# Intracellular metabolites of human BT-474 breast cancer cells across a rotenone dose series (negative-mode HILIC)

BT-474 human breast cancer cells were exposed to rotenone at concentrations from 0.05 to 40 µM, or to DMSO vehicle, for 24 hours, and their metabolites were extracted with cold methanol. Rotenone is a classic inhibitor of mitochondrial respiratory Complex I, which oxidizes NADH. Blocking it raises the NADH/NAD+ ratio, slows the NAD+-dependent steps of the tricarboxylic acid cycle and pushes cells toward glycolysis. The study used rotenone as a reference Complex I inhibitor to interpret the metabolic effects of putative fatty acid synthase inhibitors.

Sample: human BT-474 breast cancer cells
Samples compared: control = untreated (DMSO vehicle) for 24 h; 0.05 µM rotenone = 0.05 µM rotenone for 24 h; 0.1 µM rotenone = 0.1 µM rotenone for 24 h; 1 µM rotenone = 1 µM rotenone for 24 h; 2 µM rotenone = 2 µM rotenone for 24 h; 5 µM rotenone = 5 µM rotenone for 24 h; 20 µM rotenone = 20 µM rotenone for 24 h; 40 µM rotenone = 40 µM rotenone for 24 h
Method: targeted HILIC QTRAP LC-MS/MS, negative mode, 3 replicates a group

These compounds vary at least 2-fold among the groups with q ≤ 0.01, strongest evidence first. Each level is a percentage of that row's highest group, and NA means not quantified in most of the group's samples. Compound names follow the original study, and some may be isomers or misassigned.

metabolite,control,0.05 µM rotenone,0.1 µM rotenone,1 µM rotenone,2 µM rotenone,5 µM rotenone,20 µM rotenone,40 µM rotenone
Succinic acid,100,5,4,4,4,3,4,3
Succinyl-CoA,100,14,11,2,4,4,3,3
2-Oxoglutaric acid,100,17,10,6,7,7,11,9
Lactic acid,19,97,100,99,99,92,73,83
Lysine,18,49,57,75,82,84,99,100
Propionyl-CoA,100,28,22,10,13,8,13,9
Malonyl-CoA,100,25,21,16,18,21,26,26
Citrulline,28,55,64,85,86,96,100,92
Fumaric acid,100,30,29,35,38,40,32,32
Oxaloacetic acid,100,8,4,1,5,5,4,4
4-Aminobenzoic acid,10,30,26,79,73,64,100,86
Malic acid,100,35,36,42,45,47,40,41
Aspartic acid,100,31,38,48,50,51,65,61
Valine,41,63,69,76,81,84,100,93
NADH,28,72,75,66,98,95,100,100
Histidine,43,52,58,71,73,73,100,90
Arginine,39,63,68,80,82,85,100,100
Threonine,38,39,42,50,55,61,100,80
Phenylalanine,39,51,56,66,74,75,100,91
Butyryl-CoA,100,86,74,42,45,48,43,47
Pantothenic acid,100,57,55,47,49,56,64,60
Tryptophan,46,60,65,73,78,77,100,95
Leucine,44,53,59,68,73,78,100,94
NAD+,100,71,64,47,55,55,53,53
Cystine,17,74,65,100,73,55,58,75
Asparagine,100,45,48,55,61,63,95,77
Palmitoyl-CoA,100,51,56,26,40,40,31,38
Lauroyl-CoA,35,43,69,78,93,100,50,57
Oleoyl-CoA,100,62,76,38,52,44,32,35
Stearic acid,52,51,45,51,61,63,100,83
Palmitic acid,49,47,41,47,51,62,100,71
Riboflavin,43,100,90,87,58,70,71,92
Myristoyl-CoA,100,72,81,64,76,69,45,55

Succinate, succinyl-CoA, oxaloacetate and 2-oxoglutarate fall below a fifth of control levels already at the lowest dose. NADH rises about three-fold and NAD+ declines, as expected when Complex I cannot reoxidize NADH. Lactate increases about five-fold, and malonyl-CoA drops to roughly a quarter of control, while many free amino acids accumulate with dose and peak around 20 µM.